## Proteins in roots with hypocotyl of wild-type and flooding-tolerant mutant soybean (Glycine max) seedlings, with and without flooding (1 to 198 of 397)

Soybean seedlings of cultivar Enrei and of a flooding-tolerant line were grown in sand. Two days after sowing they were either submerged for two days or left unflooded, and roots including the hypocotyl were then harvested. The tolerant line was derived from gamma-ray mutagenesis of Enrei and was crossed back to Enrei to remove unrelated mutations. Flooding starves roots of oxygen and forces them to rely on fermentation.

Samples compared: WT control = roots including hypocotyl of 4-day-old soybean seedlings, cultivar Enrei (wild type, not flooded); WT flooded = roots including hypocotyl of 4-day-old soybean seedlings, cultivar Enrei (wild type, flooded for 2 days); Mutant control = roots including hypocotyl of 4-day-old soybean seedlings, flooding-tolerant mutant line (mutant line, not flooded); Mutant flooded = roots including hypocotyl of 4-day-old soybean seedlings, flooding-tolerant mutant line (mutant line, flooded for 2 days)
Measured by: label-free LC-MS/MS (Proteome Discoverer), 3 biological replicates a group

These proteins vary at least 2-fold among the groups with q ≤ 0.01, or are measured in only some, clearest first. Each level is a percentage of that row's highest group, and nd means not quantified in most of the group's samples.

Glycosyltransferase (LOC100816809) [A0A0R0EIR6]: WT control = 100, WT flooded = nd, Mutant control = 99, Mutant flooded = <1; Polygalacturonase inhibiting protein (pgip1) [Q0WX05]: WT control = <1, WT flooded = 89, Mutant control = nd, Mutant flooded = 100; Uncharacterized protein (C6T390): WT control = nd, WT flooded = 100, Mutant control = <1, Mutant flooded = 100; MFS domain-containing protein (GLYMA_11G119500) [I1LJF7]: WT control = 70, WT flooded = <1, Mutant control = 100, Mutant flooded = <1; Anaerobic nitrite reductase Hb2 (HB2) [Q42785]: WT control = <1, WT flooded = 79, Mutant control = nd, Mutant flooded = 100; Alcohol dehydrogenase 1 (LOC100783318) [I1JY29]: WT control = <1, WT flooded = 84, Mutant control = <1, Mutant flooded = 100; Lectin_legB domain-containing protein (LOC100797544) [I1L3I1]: WT control = <1, WT flooded = 82, Mutant control = 2, Mutant flooded = 100; Pyruvate decarboxylase (LOC100776332) [A0A0R0KF48]: WT control = nd, WT flooded = 87, Mutant control = 2, Mutant flooded = 100; Rhamnogalacturonan endolyase (LOC100814721) [I1K9M3]: WT control = 1, WT flooded = 82, Mutant control = 15, Mutant flooded = 100; Fe2OG dioxygenase domain-containing protein (LOC100794816) [A0A0R0K553]: WT control = 3, WT flooded = 100, Mutant control = 1, Mutant flooded = 70; DUF3700 domain-containing protein (LOC100814871) [I1LT24]: WT control = 5, WT flooded = 92, Mutant control = 5, Mutant flooded = 100; CMP/dCMP-type deaminase domain-containing protein (GLYMA_15G186100) [A0A0R0GCM7]: WT control = 87, WT flooded = 4, Mutant control = 100, Mutant flooded = 2; Subtilisin-like protease (LOC100799654) [I1MXJ1]: WT control = 88, WT flooded = 4, Mutant control = 100, Mutant flooded = 7; LRRNT_2 domain-containing protein (LOC121175278) [I1KR99]: WT control = 2, WT flooded = 97, Mutant control = 2, Mutant flooded = 100; glucomannan 4-beta-mannosyltransferase (LOC100791645) [I1LRC1]: WT control = 100, WT flooded = 11, Mutant control = 80, Mutant flooded = 7; ZnMc domain-containing protein (MMP2) [C6TMH1]: WT control = nd, WT flooded = 63, Mutant control = 1, Mutant flooded = 100; DUF3700 domain-containing protein (LOC547601) [C6THW8]: WT control = 7, WT flooded = 97, Mutant control = 11, Mutant flooded = 100; non-specific serine/threonine protein kinase (GLYMA_07G096000) [I1KJ00]: WT control = 2, WT flooded = 100, Mutant control = 11, Mutant flooded = 56; Xyloglucan endotransglucosylase/hydrolase (C6TKJ2): WT control = 49, WT flooded = 3, Mutant control = 100, Mutant flooded = 5; PKS_ER domain-containing protein (LOC100800668) [I1MAE6]: WT control = 9, WT flooded = 100, Mutant control = 8, Mutant flooded = 94; ABC transporter B family member 19 (LOC100797124) [I1LWJ6]: WT control = 71, WT flooded = 8, Mutant control = 100, Mutant flooded = 7; Peptidase A1 domain-containing protein (LOC100796818) [I1KYC4]: WT control = 100, WT flooded = 3, Mutant control = 100, Mutant flooded = 13.
Cellulose synthase (LOC100795809) [I1JDD7]: WT control = 100, WT flooded = 6, Mutant control = 99, Mutant flooded = 12; glucomannan 4-beta-mannosyltransferase (LOC100802752) [I1LKW4]: WT control = 100, WT flooded = 6, Mutant control = 89, Mutant flooded = nd; Phenylalanine ammonia-lyase (PAL2) [C6KHU4]: WT control = 100, WT flooded = 12, Mutant control = 88, Mutant flooded = 13; Rhodanese domain-containing protein (LOC100803436) [C6TC19]: WT control = 5, WT flooded = 100, Mutant control = 6, Mutant flooded = 85; Uncharacterized protein (LOC100527260) [A0A0R0KXL5]: WT control = 16, WT flooded = 91, Mutant control = 10, Mutant flooded = 100; RNase H domain-containing protein (C6T2R5): WT control = 6, WT flooded = 10, Mutant control = 7, Mutant flooded = 100; Subtilisin-like protease (LOC100793808) [I1M8S3]: WT control = 81, WT flooded = 8, Mutant control = 100, Mutant flooded = 17; REF/SRPP-like protein (C6TCK6): WT control = 11, WT flooded = 100, Mutant control = 9, Mutant flooded = 89; DUF3700 domain-containing protein (LOC100780697) [C6TLA6]: WT control = 7, WT flooded = 95, Mutant control = 6, Mutant flooded = 100; Ataxin-2 C-terminal domain-containing protein (GLYMA_14G055200) [I1M7P3]: WT control = 13, WT flooded = 100, Mutant control = 23, Mutant flooded = 88; Pyruvate decarboxylase (LOC100787315) [A0A0R4J2I4]: WT control = 11, WT flooded = 68, Mutant control = 13, Mutant flooded = 100; Glutathione peroxidase (LOC100527283) [C6T3V3]: WT control = 75, WT flooded = 14, Mutant control = 100, Mutant flooded = 11; Glyco_hydro_19_cat domain-containing protein (C6TD22): WT control = 100, WT flooded = 10, Mutant control = 98, Mutant flooded = 10; Acyl-[acyl-carrier-protein] desaturase (A0A024BT07): WT control = 13, WT flooded = 100, Mutant control = 11, Mutant flooded = 73; ABC transporter B family member 19 (LOC100780618) [I1N641]: WT control = 89, WT flooded = 14, Mutant control = 100, Mutant flooded = 13; Cysteine proteinase (GLYMA_17G254900) [K7MNZ5]: WT control = 99, WT flooded = 4, Mutant control = 100, Mutant flooded = 18; CBS domain-containing protein (LOC100818156) [I1MUP6]: WT control = 16, WT flooded = 99, Mutant control = 24, Mutant flooded = 100; Arf-GAP domain-containing protein (LOC100789796) [I1J6C3]: WT control = 9, WT flooded = 100, Mutant control = 16, Mutant flooded = 88; ABC transporter domain-containing protein (LOC100791365) [A0A0R4J3Q3]: WT control = 90, WT flooded = 5, Mutant control = 100, Mutant flooded = 12; ThiC-associated domain-containing protein (LOC100787350) [I1N019]: WT control = 97, WT flooded = 6, Mutant control = 100, Mutant flooded = 8; Alcohol dehydrogenase 1 (GLYMA_04G240800) [A0A0R4J364]: WT control = 11, WT flooded = 81, Mutant control = 15, Mutant flooded = 100; 26S proteasome regulatory subunit RPN11 (LOC100787992) [I1MEX0]: WT control = 21, WT flooded = 97, Mutant control = 15, Mutant flooded = 100.
Malic enzyme (LOC100800844) [I1M5G8]: WT control = 100, WT flooded = nd, Mutant control = 82, Mutant flooded = 13; Usp domain-containing protein (GLYMA_14G211300) [I1MBS4]: WT control = 9, WT flooded = 79, Mutant control = 8, Mutant flooded = 100; Uncharacterized protein (LOC100820194) [I1JT08]: WT control = 100, WT flooded = 8, Mutant control = 84, Mutant flooded = 11; Low-temperature-induced 65 kDa protein (PM39) [K7LDT9]: WT control = 23, WT flooded = 100, Mutant control = 13, Mutant flooded = 80; Uncharacterized protein (LOC100817128) [C6TME1]: WT control = 22, WT flooded = 100, Mutant control = 22, Mutant flooded = 94; LEA_2 domain-containing protein (LOC100818121) [C6T8K0]: WT control = 100, WT flooded = 16, Mutant control = 76, Mutant flooded = 20; Stress-related protein (GLYMA_15G073200) [I1MEH8]: WT control = 22, WT flooded = 94, Mutant control = 16, Mutant flooded = 100; Glyceraldehyde-3-phosphate dehydrogenase (GLYMA_19G106800) [I1N843]: WT control = 90, WT flooded = 18, Mutant control = 100, Mutant flooded = 22; Maturation protein (MAT1) [Q42447]: WT control = 8, WT flooded = 100, Mutant control = 8, Mutant flooded = 86; 3-ketoacyl-CoA synthase (LOC100818799) [I1K8I9]: WT control = 100, WT flooded = 6, Mutant control = 22, Mutant flooded = 4; Altered inheritance of mitochondria protein 32 (LOC100785795) [C6TN86]: WT control = 19, WT flooded = 100, Mutant control = 10, Mutant flooded = 98; Uncharacterized protein (C6TB96): WT control = 20, WT flooded = 100, Mutant control = 15, Mutant flooded = 98; Endoglucanase (LOC100793289) [I1MFX5]: WT control = 100, WT flooded = 16, Mutant control = 95, Mutant flooded = 19; Cytochrome b561 and DOMON domain-containing protein (LOC100808863) [I1KZ04]: WT control = 83, WT flooded = 15, Mutant control = 100, Mutant flooded = 36; Glucose-6-phosphate isomerase (LOC100798134) [K7MVZ6]: WT control = 21, WT flooded = 100, Mutant control = 15, Mutant flooded = 83; Glyco_hydro_19_cat domain-containing protein (LOC100808683) [I1KWS8]: WT control = 100, WT flooded = 17, Mutant control = 84, Mutant flooded = 23; Dentin sialophosphoprotein-like (LOC102662136) [I1MVG7]: WT control = 76, WT flooded = 7, Mutant control = 100, Mutant flooded = 9; Methionine gamma lyase 1 (LOC100808736) [A0A0R0I5R9]: WT control = 100, WT flooded = 19, Mutant control = 98, Mutant flooded = 20; Phenylalanine ammonia-lyase (GLYMA_13G145000) [I1LZ94]: WT control = 98, WT flooded = 8, Mutant control = 100, Mutant flooded = nd; Phosphopyruvate hydratase (LOC100803925) [I1L3K7]: WT control = 30, WT flooded = 98, Mutant control = 27, Mutant flooded = 100; Pyruvate decarboxylase (LOC100809553) [I1M1V8]: WT control = 29, WT flooded = 87, Mutant control = 26, Mutant flooded = 100; PlsC domain-containing protein (LOC100794137) [I1KI92]: WT control = 92, WT flooded = 45, Mutant control = 100, Mutant flooded = 5.
Uncharacterized protein (LOC100812743) [I1K3A6]: WT control = 100, WT flooded = 25, Mutant control = 86, Mutant flooded = 26; FAS1 domain-containing protein (LOC100791643) [A0A0R4J4M3]: WT control = 68, WT flooded = 13, Mutant control = 100, Mutant flooded = 5; Lipase_GDSL domain-containing protein (LOC100819691) [K7M1F7]: WT control = 100, WT flooded = 15, Mutant control = 83, Mutant flooded = 16; t-SNARE coiled-coil homology domain-containing protein (LOC100811200) [I1MMC2]: WT control = 87, WT flooded = 18, Mutant control = 100, Mutant flooded = 34; CCT-alpha (LOC100805255) [I1K467]: WT control = 6, WT flooded = 97, Mutant control = 7, Mutant flooded = 100; AMP-binding domain-containing protein (LOC100807687) [I1JQU3]: WT control = nd, WT flooded = 100, Mutant control = 11, Mutant flooded = 87; 35 kDa seed maturation protein (pGmPM18) [Q9ZTY1]: WT control = 18, WT flooded = 100, Mutant control = 18, Mutant flooded = 97; DUF1681 domain-containing protein (LOC100787962) [I1LYM0]: WT control = 42, WT flooded = 62, Mutant control = 12, Mutant flooded = 100; (1->3)-beta-glucan endohydrolase (LOC100802287) [I1M8D6]: WT control = 100, WT flooded = 15, Mutant control = 95, Mutant flooded = nd; Heat shock 70 kDa protein, mitochondrial (LOC100811003) [I1KQV7]: WT control = 18, WT flooded = 80, Mutant control = 19, Mutant flooded = 100; Phytocyanin domain-containing protein (GLYMA_14G177600) [A0A0R4J551]: WT control = 100, WT flooded = 12, Mutant control = 79, Mutant flooded = 17; Peroxidase (LOC100820620) [A0A0R4J594]: WT control = 10, WT flooded = 100, Mutant control = 17, Mutant flooded = 75; 4-coumarate:coenzyme A ligase (4CL1) [Q8S564]: WT control = 100, WT flooded = 23, Mutant control = 94, Mutant flooded = 29; Seed maturation protein PM24 (PM24) [Q9SEL0]: WT control = 14, WT flooded = 100, Mutant control = 20, Mutant flooded = 69; Sucrose synthase (LOC100802045) [K7MZJ0]: WT control = 32, WT flooded = 98, Mutant control = 30, Mutant flooded = 100; Sucrose synthase (LOC100793371) [K7KGC7]: WT control = 29, WT flooded = 87, Mutant control = 28, Mutant flooded = 100; Usp domain-containing protein (LOC100305594) [C6SVT0]: WT control = 28, WT flooded = 100, Mutant control = 28, Mutant flooded = 99; Peroxidase (Prx2b) [Q9XFI6]: WT control = 100, WT flooded = 20, Mutant control = 92, Mutant flooded = 16; Ataxin-2 C-terminal domain-containing protein (GLYMA_11G149900) [I1LL87]: WT control = nd, WT flooded = 96, Mutant control = 13, Mutant flooded = 100; Omega-hydroxypalmitate O-feruloyl transferase (LOC100527026) [I1K6Q2]: WT control = 74, WT flooded = 10, Mutant control = 100, Mutant flooded = 14; Uncharacterized protein (GLYMA_02G028400) [C6TFW0]: WT control = 23, WT flooded = 100, Mutant control = 24, Mutant flooded = 88; Endoglucanase (GLYMA_09G018500) [I1L090]: WT control = 61, WT flooded = 10, Mutant control = 100, Mutant flooded = 11.
Sulfate adenylyltransferase (GLYMA_10G242600) [I1LDY8]: WT control = 100, WT flooded = 29, Mutant control = 86, Mutant flooded = 21; SHNi-TPR domain-containing protein (GLYMA_11G061000) [I1LHJ6]: WT control = 100, WT flooded = 25, Mutant control = 21, Mutant flooded = 29; Peptidase A1 domain-containing protein (LOC100791245) [K7MQS3]: WT control = 67, WT flooded = nd, Mutant control = 100, Mutant flooded = 15; NAB domain-containing protein (LOC100812919) [I1K6B1]: WT control = 46, WT flooded = 8, Mutant control = 100, Mutant flooded = 45; FAS1 domain-containing protein (LOC100800956) [I1JQB4]: WT control = 100, WT flooded = 59, Mutant control = 98, Mutant flooded = 17; Flavonoid 3'-monooxygenase (GLYMA_16G008600) [A0A0R0FVX1]: WT control = 100, WT flooded = 29, Mutant control = 99, Mutant flooded = 37; Pectate lyase (GLYMA_10G046100) [A0A0R0HPC7]: WT control = 100, WT flooded = 20, Mutant control = 96, Mutant flooded = 22; Lipase_GDSL domain-containing protein (LOC100813414) [I1JRU5]: WT control = 100, WT flooded = 21, Mutant control = 88, Mutant flooded = 24; TPR_REGION domain-containing protein (LOC100813040) [K7MPT4]: WT control = 15, WT flooded = 66, Mutant control = 15, Mutant flooded = 100; Peptidase A1 domain-containing protein (LOC100807221) [I1M138]: WT control = 14, WT flooded = 89, Mutant control = 26, Mutant flooded = 100; Cellulose synthase (LOC100810567) [I1JUE0]: WT control = 97, WT flooded = 36, Mutant control = 100, Mutant flooded = 29; CBS domain-containing protein (LOC100785689) [I1MCF0]: WT control = 22, WT flooded = 100, Mutant control = 15, Mutant flooded = 57; Maturation protein (gGmpm9) [Q01527]: WT control = 14, WT flooded = 100, Mutant control = 17, Mutant flooded = 95; Histone H2A (LOC100527768) [A0A0R0F3E0]: WT control = 31, WT flooded = 100, Mutant control = 18, Mutant flooded = 91; Acetate--CoA ligase (LOC100808939) [I1N846]: WT control = nd, WT flooded = 100, Mutant control = 14, Mutant flooded = 72; zinc_ribbon_10 domain-containing protein (LOC100815496) [I1MWI1]: WT control = 91, WT flooded = 21, Mutant control = 100, Mutant flooded = 31; Legumain prodomain domain-containing protein (LOC100791675) [I1K8B5]: WT control = 98, WT flooded = 18, Mutant control = 100, Mutant flooded = 24; Glycosyltransferase (A0A024FRX1): WT control = 100, WT flooded = 22, Mutant control = 67, Mutant flooded = 19; CTP synthase (GLYMA_10G014900) [I1L7R7]: WT control = 21, WT flooded = 100, Mutant control = 82, Mutant flooded = 80; ZnMc domain-containing protein (C6TNN5): WT control = 29, WT flooded = 100, Mutant control = 35, Mutant flooded = 87; Protein CDI (C6TEE9): WT control = 33, WT flooded = 98, Mutant control = 34, Mutant flooded = 100; DNA polymerase V (LOC100787296) [I1ME27]: WT control = nd, WT flooded = 100, Mutant control = 16, Mutant flooded = 72.
Alcohol dehydrogenase 1 (LOC100801918) [A0A0R0JL19]: WT control = 37, WT flooded = 96, Mutant control = 38, Mutant flooded = 100; V-SNARE domain-containing protein (LOC100815385) [C6T736]: WT control = 100, WT flooded = 35, Mutant control = 92, Mutant flooded = 33; Pyruvate decarboxylase (LOC100789053) [A0A0R4J3M4]: WT control = 31, WT flooded = 90, Mutant control = 31, Mutant flooded = 100; CRAL-TRIO domain-containing protein (LOC100809450) [I1L0J1]: WT control = 100, WT flooded = 17, Mutant control = 95, Mutant flooded = 45; Peptidase A1 domain-containing protein (LOC100809706) [A0A0R0ENW6]: WT control = 12, WT flooded = 94, Mutant control = 20, Mutant flooded = 100; Uricase-2 isozyme 1 (P04670): WT control = 26, WT flooded = 100, Mutant control = 27, Mutant flooded = 99; FAS1 domain-containing protein (LOC100818575) [I1NAW5]: WT control = 100, WT flooded = 19, Mutant control = 61, Mutant flooded = 20; Cellulose synthase (LOC100794515) [I1KTE1]: WT control = 97, WT flooded = 31, Mutant control = 100, Mutant flooded = 32; Xyloglucan endotransglucosylase/hydrolase (GLYMA_02G068900) [A0A0R0KYU7]: WT control = 87, WT flooded = 31, Mutant control = 100, Mutant flooded = 30; Phytocyanin domain-containing protein (LOC100306522) [C6SZQ8]: WT control = 85, WT flooded = 20, Mutant control = 100, Mutant flooded = 39; Starch synthase, chloroplastic/amyloplastic (LOC100817424) [I1MKC8]: WT control = 35, WT flooded = 79, Mutant control = 39, Mutant flooded = 100; Dehydrin (C6SVM2): WT control = 26, WT flooded = 97, Mutant control = 28, Mutant flooded = 100; Uncharacterized protein (LOC100803941) [I1JIW7]: WT control = 86, WT flooded = 19, Mutant control = 100, Mutant flooded = 35; t-SNARE coiled-coil homology domain-containing protein (LOC100809874) [I1JZK8]: WT control = 43, WT flooded = 10, Mutant control = 10, Mutant flooded = 100; Basic 7S globulin 2 (Q8RVH5): WT control = 27, WT flooded = 100, Mutant control = 16, Mutant flooded = 36; Uncharacterized protein (LOC100820475) [I1MY41]: WT control = 94, WT flooded = 21, Mutant control = 100, Mutant flooded = 21; O-fucosyltransferase family protein (LOC100801063) [I1KSC1]: WT control = 100, WT flooded = 37, Mutant control = 87, Mutant flooded = 32; WD_REPEATS_REGION domain-containing protein (LOC100527204) [I1KUE9]: WT control = 25, WT flooded = 79, Mutant control = 25, Mutant flooded = 100; Peptidyl-prolyl cis-trans isomerase (CYP14) [C6TJK9]: WT control = 84, WT flooded = 75, Mutant control = 100, Mutant flooded = 25; ABC-type xenobiotic transporter (LOC100804807) [I1L0Z7]: WT control = 100, WT flooded = 38, Mutant control = 86, Mutant flooded = 26; Seed biotinylated protein 68 kDa isoform (C6K8D1): WT control = 28, WT flooded = 90, Mutant control = 31, Mutant flooded = 100; SHSP domain-containing protein (GLYMA_10G176400) [I1LC12]: WT control = 16, WT flooded = 52, Mutant control = 24, Mutant flooded = 100.
Uncharacterized protein (LOC100786356) [I1K301]: WT control = 30, WT flooded = 99, Mutant control = 27, Mutant flooded = 100; Cellulose synthase (LOC100814262) [K7LCZ8]: WT control = 90, WT flooded = 27, Mutant control = 100, Mutant flooded = 39; Uncharacterized protein (LOC100794184) [I1J8S7]: WT control = 22, WT flooded = 83, Mutant control = 33, Mutant flooded = 100; PHB domain-containing protein (HIR1) [I1N627]: WT control = 18, WT flooded = 100, Mutant control = 25, Mutant flooded = 97; RNA helicase (LOC100820207) [I1NGM0]: WT control = 23, WT flooded = nd, Mutant control = 100, Mutant flooded = 16; Importin N-terminal domain-containing protein (LOC100782006) [I1MRW2]: WT control = 24, WT flooded = 100, Mutant control = 81, Mutant flooded = 91; Cytochrome P450 77A3 (GLYMA_17G015400) [I1MR73]: WT control = 20, WT flooded = 100, Mutant control = 21, Mutant flooded = 86; Cytochrome P450 monooxygenase CYP81E11 (CYP81E11) [Q2LAL0]: WT control = 100, WT flooded = 40, Mutant control = 89, Mutant flooded = 16; FAD-binding PCMH-type domain-containing protein (LOC100813706) [I1KRB5]: WT control = 100, WT flooded = 29, Mutant control = 98, Mutant flooded = 43; SAM-dependent MTase RsmB/NOP-type domain-containing protein (LOC100813856) [K7M4N7]: WT control = 100, WT flooded = 22, Mutant control = 70, Mutant flooded = 17; Ornithine decarboxylase (odc1) [Q70MR6]: WT control = 100, WT flooded = 11, Mutant control = 51, Mutant flooded = 12; Uncharacterized protein (LOC100819711) [I1K7R0]: WT control = 15, WT flooded = 82, Mutant control = nd, Mutant flooded = 100; Flavonoid 3'-monooxygenase (LOC100791502) [A0A0R0IYY7]: WT control = 99, WT flooded = 32, Mutant control = 100, Mutant flooded = 32; Poly [ADP-ribose] polymerase (GLYMA_12G088300) [A0A0R0H3L4]: WT control = 29, WT flooded = 100, Mutant control = 31, Mutant flooded = 74; NAK-type protein kinase (LOC100305404) [C6ZRR4]: WT control = 95, WT flooded = 35, Mutant control = 100, Mutant flooded = 32; GYF domain-containing protein (LOC100810477) [K7MFC0]: WT control = 29, WT flooded = 93, Mutant control = 50, Mutant flooded = 100; BAHD acyltransferase DCR (LOC100780358) [I1J785]: WT control = 80, WT flooded = 22, Mutant control = 100, Mutant flooded = 22; FAS1 domain-containing protein (LOC100790599) [I1LRM9]: WT control = 90, WT flooded = 14, Mutant control = 100, Mutant flooded = 58; HMA domain-containing protein (LOC100799342) [K7LKJ0]: WT control = 35, WT flooded = 84, Mutant control = 30, Mutant flooded = 100; SHSP domain-containing protein (GLYMA_04G054400) [I1JU00]: WT control = 34, WT flooded = 86, Mutant control = 33, Mutant flooded = 100; Fe2OG dioxygenase domain-containing protein (LOC100785514) [K7L1E9]: WT control = 24, WT flooded = 100, Mutant control = 32, Mutant flooded = 98; Cysteine proteinase (LOC100779565) [I1JT65]: WT control = 97, WT flooded = 34, Mutant control = 100, Mutant flooded = 33.
COBRA-like protein (LOC100815779) [I1KD34]: WT control = 100, WT flooded = 43, Mutant control = 94, Mutant flooded = 33; XS domain-containing protein (LOC100792019) [K7KVD9]: WT control = 100, WT flooded = 69, Mutant control = 15, Mutant flooded = 39; Peptidylprolyl isomerase (GLYMA_01G106600) [I1J730]: WT control = 68, WT flooded = 100, Mutant control = 22, Mutant flooded = 37; 40S ribosomal protein S30 (GLYMA_01G209400) [I1J9W0]: WT control = 34, WT flooded = 100, Mutant control = 38, Mutant flooded = 83; Cytochrome P450 monooxygenase CYP83E8 (CYP83E8) [Q2LAL4]: WT control = 85, WT flooded = 23, Mutant control = 100, Mutant flooded = 28; Fumarate hydratase (LOC100813552) [I1JBJ2]: WT control = 98, WT flooded = 30, Mutant control = 100, Mutant flooded = 18; Pyruvate decarboxylase (LOC100782747) [A0A0R0F259]: WT control = 29, WT flooded = 92, Mutant control = 28, Mutant flooded = 100; HTH myb-type domain-containing protein (PHR3) [A0A0R0L0I9]: WT control = 100, WT flooded = 22, Mutant control = 100, Mutant flooded = 23; Peptidase A1 domain-containing protein (LOC100784849) [A0A0R0IA82]: WT control = 90, WT flooded = 44, Mutant control = 100, Mutant flooded = 31; Uncharacterized protein (LOC100798264) [I1MXX3]: WT control = 100, WT flooded = 24, Mutant control = 98, Mutant flooded = 24; Glycosyltransferase family 92 protein (LOC100778124) [I1LL85]: WT control = 95, WT flooded = 30, Mutant control = 100, Mutant flooded = 32; Cellulose synthase (LOC100798193) [I1K8W4]: WT control = 100, WT flooded = 30, Mutant control = 80, Mutant flooded = 23; Methyltransferase (LOC100820623) [K7MFQ7]: WT control = nd, WT flooded = 100, Mutant control = 19, Mutant flooded = 79; PMR5N domain-containing protein (GLYMA_18G279800) [I1N4W1]: WT control = 100, WT flooded = 39, Mutant control = 94, Mutant flooded = 37; Transmembrane 9 superfamily member (LOC100819368) [I1MI08]: WT control = 98, WT flooded = 48, Mutant control = 100, Mutant flooded = 20; Glutamate dehydrogenase (LOC100793231) [I1K0W4]: WT control = 99, WT flooded = 17, Mutant control = 100, Mutant flooded = nd; Expansin-like B1 (LOC100776296) [I1MV69]: WT control = nd, WT flooded = 71, Mutant control = 24, Mutant flooded = 100; Tobamovirus multiplication protein 2A (LOC100793680) [C6THF2]: WT control = 80, WT flooded = 43, Mutant control = 100, Mutant flooded = 32; Peptidase A1 domain-containing protein (LOC100797018) [A0A0R4J2Q1]: WT control = 34, WT flooded = 88, Mutant control = 42, Mutant flooded = 100; Cysteine proteinase (LOC100778716) [C6TDZ7]: WT control = 100, WT flooded = 31, Mutant control = 89, Mutant flooded = 27; ADR6 protein (ADR6) [Q06765]: WT control = 100, WT flooded = 35, Mutant control = 82, Mutant flooded = 46; LEA_2 domain-containing protein (LOC100819194) [I1MCZ5]: WT control = 66, WT flooded = 31, Mutant control = 100, Mutant flooded = 42.
RBR-type E3 ubiquitin transferase (GLYMA_09G206500) [K7LF33]: WT control = 22, WT flooded = 100, Mutant control = 80, Mutant flooded = 100; Plant intracellular Ras-group-related LRR protein 6 (LOC100788118) [I1LUZ1]: WT control = 23, WT flooded = 100, Mutant control = 55, Mutant flooded = 81; Peroxisomal adenine nucleotide carrier 1 (LOC100795330) [A0A0R0EB47]: WT control = 100, WT flooded = 16, Mutant control = 63, Mutant flooded = 16; COBRA-like protein (GLYMA_04G160100) [I1JWM6]: WT control = 100, WT flooded = 26, Mutant control = 53, Mutant flooded = 25; Phosphoenolpyruvate carboxylase (PEPC4) [Q6Q2Z8]: WT control = 100, WT flooded = 21, Mutant control = 99, Mutant flooded = 63; ABC-type xenobiotic transporter (LOC100793361) [I1L7W1]: WT control = 83, WT flooded = 19, Mutant control = 100, Mutant flooded = 25; Expansin (LOC100789913) [A0A0R4J508]: WT control = 100, WT flooded = 44, Mutant control = 88, Mutant flooded = 26; Protein kinase domain-containing protein (GLYMA_18G271200) [A0A0R0FGJ1]: WT control = 100, WT flooded = nd, Mutant control = 88, Mutant flooded = 24; Shikimate O-hydroxycinnamoyltransferase (LOC100820075) [K7KZ57]: WT control = 84, WT flooded = 33, Mutant control = 100, Mutant flooded = 37; Remorin (LOC100499700) [C6SVM4]: WT control = 56, WT flooded = 27, Mutant control = 100, Mutant flooded = 29; Late embryogenesis abundant protein ECP63-like domain-containing protein (LOC100786618) [I1L957]: WT control = 45, WT flooded = 95, Mutant control = 40, Mutant flooded = 100; DUF538 domain-containing protein (GLYMA_10G017500) [A0A0R0HZ32]: WT control = 100, WT flooded = 26, Mutant control = 99, Mutant flooded = 26; Aldedh domain-containing protein (ALDH2B1) [I1J5A5]: WT control = 100, WT flooded = 54, Mutant control = 84, Mutant flooded = 32; Methyltransferase PMT26 (LOC100777586) [I1JY06]: WT control = 100, WT flooded = 47, Mutant control = 84, Mutant flooded = 47; Lipase_GDSL domain-containing protein (C6TL20): WT control = 96, WT flooded = 22, Mutant control = 100, Mutant flooded = 29; BAG domain-containing protein (GLYMA_09G146700) [I1L3E3]: WT control = 86, WT flooded = 36, Mutant control = 100, Mutant flooded = 32; Phosphopyruvate hydratase (LOC100787663) [K7MIR3]: WT control = 45, WT flooded = 93, Mutant control = 42, Mutant flooded = 100; PB1 domain-containing protein (LOC100784396) [I1NFP9]: WT control = 37, WT flooded = 94, Mutant control = 24, Mutant flooded = 100; Lactamase_B domain-containing protein (GLYMA_13G261400) [I1M2S7]: WT control = 39, WT flooded = 91, Mutant control = 43, Mutant flooded = 100; Carboxypeptidase (LOC100805730) [I1LCV9]: WT control = 96, WT flooded = 33, Mutant control = 100, Mutant flooded = 35; Cytochrome P450 98A2 (LOC100811080) [I1JN04]: WT control = 100, WT flooded = 25, Mutant control = 58, Mutant flooded = 32; Phytocyanin domain-containing protein (GLYMA_06G270000) [I1KEH1]: WT control = 97, WT flooded = 35, Mutant control = 100, Mutant flooded = 48.

Enzymes of ethanolic fermentation, alcohol dehydrogenase and pyruvate decarboxylase, peak in the flooded groups of both genotypes; pyruvate decarboxylase and one alcohol dehydrogenase are barely detected without flooding. The hypoxia-induced anaerobic nitrite reductase Hb2 follows the same pattern. Cell-wall building enzymes such as cellulose synthase and glucomannan mannosyltransferases, along with the phenylpropanoid enzyme phenylalanine ammonia-lyase, are highest in unflooded seedlings of both genotypes, which fits growth slowing under submergence.